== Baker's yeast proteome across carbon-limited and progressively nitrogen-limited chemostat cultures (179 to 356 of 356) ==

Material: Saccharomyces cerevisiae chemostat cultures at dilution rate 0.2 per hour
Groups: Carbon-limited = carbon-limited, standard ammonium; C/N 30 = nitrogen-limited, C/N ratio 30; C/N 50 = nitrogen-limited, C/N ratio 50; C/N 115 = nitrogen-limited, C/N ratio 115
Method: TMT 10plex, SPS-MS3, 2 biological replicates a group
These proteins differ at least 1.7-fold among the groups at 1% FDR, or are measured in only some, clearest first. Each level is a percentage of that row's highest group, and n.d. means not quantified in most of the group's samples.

gene,accession,description,Carbon-limited,C/N 30,C/N 50,C/N 115
IMG1,P25626,Large ribosomal subunit protein bL19m,100,63,40,37
YPR148C,Q06523,Uncharacterized protein YPR148C,34,55,91,100
ARF1,P11076,ADP-ribosylation factor 1,31,69,100,94
RSM7,P47150,Small ribosomal subunit protein uS7m,100,58,40,37
UTR4,P32626,Enolase-phosphatase E1,38,67,94,100
SVL3,Q03088,Styryl dye vacuolar localization protein 3,30,68,100,96
RPN11,P43588,Ubiquitin carboxyl-terminal hydrolase RPN11,32,60,92,100
MRPL19,P53875,Large ribosomal subunit protein uL11m,100,65,44,39
FMO1,P38866,Thiol-specific monooxygenase,36,100,92,86
SNZ3,P43545,Probable pyridoxal 5'-phosphate synthase subunit SNZ3,100,47,33,32
HSP42,Q12329,Heat shock protein 42,31,36,81,100
HMT1,P38074,Protein arginine N-methyltransferase 1,100,52,43,34
RMD5,Q12508,E3 ubiquitin-protein ligase RMD5,32,63,82,100
BNA3,P47039,Probable kynurenine--oxoglutarate transaminase BNA3,37,67,85,100
CRP1,P38845,Cruciform DNA-recognizing protein 1,31,53,81,100
YBL055C,P34220,Deoxyribonuclease Tat-D,33,56,100,95
PET309,P32522,Mitochondrial COX1 translation regulator PET309,100,55,38,36
MEC3,Q02574,DNA damage checkpoint control protein MEC3,32,63,86,100
KES1,P35844,Oxysterol-binding protein homolog 4,38,63,88,100
AVT1,P47082,Vacuolar amino acid transporter 1,33,69,89,100
PNP1,Q05788,Purine nucleoside phosphorylase,41,75,97,100
YNR040W,P53736,Uncharacterized protein YNR040W,100,51,38,36
PUT2,P07275,"Delta-1-pyrroline-5-carboxylate dehydrogenase, mitochondrial",31,70,83,100
MIC26,P50087,MICOS subunit MIC26,100,67,46,39
LRG1,P35688,Rho-GTPase-activating protein LRG1,34,94,100,87
VMA2,P16140,V-type proton ATPase subunit B,38,76,93,100
DCS1,Q06151,m7GpppX diphosphatase,37,62,94,100
PXA2,P34230,Peroxisomal long-chain fatty acid import protein 1,100,36,39,40
RNR4,P49723,Ribonucleoside-diphosphate reductase small chain 2,39,77,100,98
SST2,P11972,Protein SST2,34,93,100,97
BUD6,P41697,Bud site selection protein 6,33,61,99,100
PEP12,P32854,Syntaxin PEP12,34,67,91,100
OSH7,P38755,Oxysterol-binding protein homolog 7,33,50,89,100
EHT1,P38295,Medium-chain fatty acid ethyl ester synthase/esterase 2,35,63,81,100
SEH1,P53011,Nucleoporin SEH1,34,62,77,100
MRP51,Q02950,Small ribosomal subunit protein bS1m,100,72,54,42
YNK1,P36010,Nucleoside diphosphate kinase,100,54,43,36
GTS1,P40956,Protein GTS1,37,66,80,100
TAF9,Q05027,SAGA complex/transcription factor TFIID complex subunit TAF9,38,67,95,100
PET127,P32606,Putative mitochondrial translation system component PET127,100,65,49,33
MSR1,P38714,"Arginine--tRNA ligase, mitochondrial",100,64,46,38
IFA38,P38286,Very-long-chain 3-oxoacyl-CoA reductase,36,68,98,100
CCS1,P40202,Superoxide dismutase 1 copper chaperone,36,64,87,100
APC5,Q08683,Anaphase-promoting complex subunit 5,36,86,100,87
KTI12,P34253,Protein KTI12,39,87,80,100
PGC1,Q08959,Phosphatidylglycerol phospholipase C,42,87,100,100
APE2,P32454,"Aminopeptidase 2, mitochondrial",39,80,100,97
STV1,P37296,"V-type proton ATPase subunit a, Golgi isoform",40,81,100,96
PBP2,P38151,PAB1-binding protein 2,41,78,99,100
FMP42,Q04991,Protein FMP42,38,96,100,89
MSH1,P25846,"DNA mismatch repair protein MSH1, mitochondrial",100,64,48,38
YCT1,Q12235,High affinity cysteine transporter,40,89,100,100
YPR089W,O13585,Dilute domain-containing protein YPR089W,35,69,91,100
FMP25,Q08023,"Protein FMP25, mitochondrial",100,66,50,41
URA4,P20051,Dihydroorotase,41,74,90,100
OST1,P41543,Dolichyl-diphosphooligosaccharide--protein glycosyltransferase subunit 1,35,70,92,100
TEA1,P47988,TY1 enhancer activator,37,70,80,100
HMX1,P32339,Heme-binding protein HMX1,100,54,47,37
SHY1,P53266,Cytochrome oxidase assembly protein SHY1,100,58,43,42
MRP21,P38175,Small ribosomal subunit protein bS21m,100,55,38,38
CRH1,P53301,Congo red hypersensitive protein 1,39,65,97,100
EMI2,Q04409,Putative glucokinase-2,100,65,50,42
CRG1,P38892,Probable S-adenosylmethionine-dependent methyltransferase CRG1,100,41,46,48
VPS64,Q03944,Vacuolar protein sorting-associated protein 64,43,75,94,100
GAD1,Q04792,Glutamate decarboxylase,38,71,100,61
YGL159W,P53110,Uncharacterized protein YGL159W,43,73,95,100
ARE2,P53629,Sterol O-acyltransferase 2,41,100,96,86
COQ6,P53318,"Ubiquinone biosynthesis monooxygenase COQ6, mitochondrial",45,100,100,90
APE3,P37302,Aminopeptidase Y,40,73,100,94
RHO1,P06780,GTP-binding protein RHO1,39,63,87,100
ARO7,P32178,Chorismate mutase,43,84,100,96
ISC1,P40015,Inositol phosphosphingolipids phospholipase C,44,75,90,100
SSU1,P41930,Sulfite efflux pump SSU1,100,47,43,40
SYG1,P40528,Protein SYG1,37,69,84,100
MRPL6,P32904,Large ribosomal subunit protein uL6m,100,56,43,43
YNL040W,P53960,Putative alanyl-tRNA editing protein alaX,45,80,100,98
SKP2,P42843,F-box protein SKP2,37,74,96,100
MCM5,P29496,Minichromosome maintenance protein 5,42,72,91,100
VHR1,P40522,Transcription factor VHR1,41,85,95,100
ODC1,Q03028,Mitochondrial 2-oxodicarboxylate carrier 1,100,70,53,44
BI4,P03879,Intron-encoded RNA maturase bI4,100,74,47,40
MLH1,P38920,DNA mismatch repair protein MLH1,44,69,88,100
RIM1,P32445,"Single-stranded DNA-binding protein RIM1, mitochondrial",42,60,97,100
GDH3,P39708,NADP-specific glutamate dehydrogenase 2,89,100,61,40
SMF1,P38925,Manganese transporter SMF1,100,52,48,39
PAN1,P32521,Actin cytoskeleton-regulatory complex protein PAN1,41,76,100,95
MSE1,P48525,"Glutamate--tRNA ligase, mitochondrial",100,71,55,46
QNS1,P38795,Glutamine-dependent NAD(+) synthetase,42,73,91,100
ISM1,P48526,"Isoleucine--tRNA ligase, mitochondrial",100,70,54,46
CDC73,Q06697,Cell division control protein 73,42,65,88,100
HSV2,P50079,SVP1-like protein 2,42,73,93,100
CIT1,P00890,"Citrate synthase, mitochondrial",100,77,60,43
GVP36,P40531,Protein GVP36,39,53,81,100
SRP102,P36057,Signal recognition particle receptor subunit beta,41,73,100,97
ELF1,P36053,Transcription elongation factor 1,41,73,100,98
HEM13,P11353,Oxygen-dependent coproporphyrinogen-III oxidase,100,54,44,42
LSB5,P25369,LAS seventeen-binding protein 5,42,74,92,100
CPR6,P53691,Peptidyl-prolyl cis-trans isomerase CPR6,100,54,53,41
RLP24,Q07915,Ribosome biogenesis protein RLP24,100,59,44,47
FMC1,P40491,"ATP synthase assembly factor FMC1, mitochondrial",100,69,44,43
PHO85,P17157,Cyclin-dependent protein kinase PHO85,46,82,100,98
TPT1,Q12272,tRNA 2'-phosphotransferase,44,68,87,100
RPL18A,P0CX49,Large ribosomal subunit protein eL18A,100,62,48,44
UTP13,Q05946,U3 small nucleolar RNA-associated protein 13,100,60,46,45
SPC19,Q03954,DASH complex subunit SPC19,49,79,97,100
THI80,P35202,Thiamine pyrophosphokinase,50,92,97,100
FRA1,Q07825,Putative Xaa-Pro aminopeptidase FRA1,46,72,93,100
ERP6,P53198,Protein ERP6,100,69,55,43
PEX2,P32800,Peroxisomal biogenesis factor 2,100,63,47,49
FMP30,Q02883,"N-acyl-phosphatidylethanolamine-hydrolyzing phospholipase D, mitochondrial",100,63,51,48
ENV7,Q12003,Serine/threonine-protein kinase ENV7,45,79,100,97
CPT1,P17898,Cholinephosphotransferase 1,100,76,58,47
PSY4,P38193,Serine/threonine-protein phosphatase 4 regulatory subunit 2,100,58,51,46
TDA3,P38758,Putative oxidoreductase TDA3,100,76,60,43
VTC2,P43585,Vacuolar transporter chaperone complex subunit 2,48,90,100,89
QCR10,P37299,"Cytochrome b-c1 complex subunit 10, mitochondrial",100,81,55,47
SEC20,P28791,Protein transport protein SEC20,100,65,50,44
AGP2,P38090,General amino acid permease AGP2,100,58,47,43
VHC1,P38329,Vacuolar cation-chloride cotransporter 1,46,95,99,100
GSY1,P23337,Glycogen [starch] synthase isoform 1,97,100,58,46
MCY1,P53206,Putative mitochondrial cysteine synthase,47,74,91,100
CBT1,P36038,Cytochrome b termination protein 1,100,75,46,50
ATP12,P22135,"Protein ATP12, mitochondrial",100,84,59,48
ARP3,P47117,Actin-related protein 3,46,69,96,100
RNR1,P21524,Ribonucleoside-diphosphate reductase large chain 1,46,74,82,100
CBP3,P21560,"Protein CBP3, mitochondrial",100,75,57,49
GPB1,Q08886,Guanine nucleotide-binding protein subunit beta 1,49,81,88,100
YDR248C,Q03786,Probable gluconokinase,47,62,86,100
SHR3,Q02774,Secretory component protein SHR3,45,88,100,91
DSS1,P39112,"Exoribonuclease II, mitochondrial",100,74,60,49
SEN34,P39707,tRNA-splicing endonuclease subunit SEN34,100,60,48,47
ERG4,P25340,Delta(24(24(1)))-sterol reductase ERG4,100,56,47,49
CPR7,P47103,Peptidyl-prolyl cis-trans isomerase CYP7,46,71,93,100
PCL7,P40186,PHO85 cyclin-7,48,100,97,88
RPP0,P05317,Large ribosomal subunit protein uL10,100,66,53,46
TIM54,P47045,Mitochondrial import inner membrane translocase subunit TIM54,100,65,56,51
VMA22,P38784,Vacuolar ATPase assembly protein VMA22,48,66,86,100
COX20,Q04935,"Cytochrome c oxidase assembly protein COX20, mitochondrial",100,66,49,48
GAS3,Q03655,"Probable 1,3-beta-glucanosyltransferase GAS3",48,91,100,90
HIS3,P06633,Imidazoleglycerol-phosphate dehydratase,100,59,48,52
FAA1,P30624,Long-chain-fatty-acid--CoA ligase 1,47,86,100,96
ARG2,P40360,"Amino-acid acetyltransferase, mitochondrial",100,64,52,52
ERG2,P32352,C-8 sterol isomerase ERG2,100,57,48,54
PAN6,P40459,Pantoate--beta-alanine ligase,100,62,51,53
RRF1,P38771,"Ribosome-recycling factor, mitochondrial",100,69,57,51
AI1,P03875,Putative COX1/OXI3 intron 1 protein,100,70,52,48
CLU1,Q03690,Clustered mitochondria protein 1,100,69,56,50
YKR018C,P36114,IML2-like protein YKR018C,51,73,100,95
GPT2,P36148,Glycerol-3-phosphate O-acyltransferase 2,100,63,53,52
IDP1,P21954,"Isocitrate dehydrogenase [NADP], mitochondrial",49,85,90,100
SMF3,Q12078,Iron transporter SMF3,53,91,95,100
DPH2,P32461,2-(3-amino-3-carboxypropyl)histidine synthase subunit 2,100,62,57,52
HAS1,Q03532,ATP-dependent RNA helicase HAS1,100,67,52,50
TKL1,P23254,Transketolase 1,100,59,52,54
ILV5,P06168,"Ketol-acid reductoisomerase, mitochondrial",100,64,58,53
FAR1,P21268,Cyclin-dependent kinase inhibitor FAR1,53,97,100,83
YSC84,P32793,Protein YSC84,51,79,96,100
VNX1,P42839,Low affinity vacuolar monovalent cation/H(+) antiporter,51,77,92,100
RPA135,P22138,DNA-directed RNA polymerase I subunit RPA135,100,59,51,57
GLT1,Q12680,Glutamate synthase [NADH],51,100,95,89
MRPL3,P36516,Large ribosomal subunit protein mL44,100,86,67,53
YKL023W,P36103,Uncharacterized protein YKL023W,53,56,77,100
MSS2,P40990,"Protein MSS2, mitochondrial",100,69,56,53
GCS1,P35197,ADP-ribosylation factor GTPase-activating protein GCS1,53,82,97,100
QCR9,P22289,"Cytochrome b-c1 complex subunit 9, mitochondrial",100,88,62,55
ERG6,P25087,Sterol 24-C-methyltransferase ERG6,100,53,52,52
MSS116,P15424,"ATP-dependent RNA helicase MSS116, mitochondrial",100,76,57,54
YGR250C,P53316,Uncharacterized RNA-binding protein YGR250C,100,64,62,54
BAR1,P12630,Barrierpepsin,53,87,100,81
RPC82,P32349,DNA-directed RNA polymerase III subunit RPC3,100,64,55,55
MRPL7,P36519,Large ribosomal subunit protein uL5m,100,79,62,55
VTC5,P38966,Vacuole transporter chaperone complex subunit 5,57,92,100,83
RSM23,Q01163,Small ribosomal subunit protein mS29,100,89,67,55
CYM1,P32898,"Presequence protease, mitochondrial",100,71,61,57
MST1,P07236,"Threonine--tRNA ligase, mitochondrial",100,72,62,57
CLF1,Q12309,Pre-mRNA-splicing factor CLF1,100,69,57,58
MSP1,P28737,Outer mitochondrial transmembrane helix translocase,100,80,68,57
DUS1,P53759,tRNA-dihydrouridine(16/17) synthase [NAD(P)(+)],100,69,58,57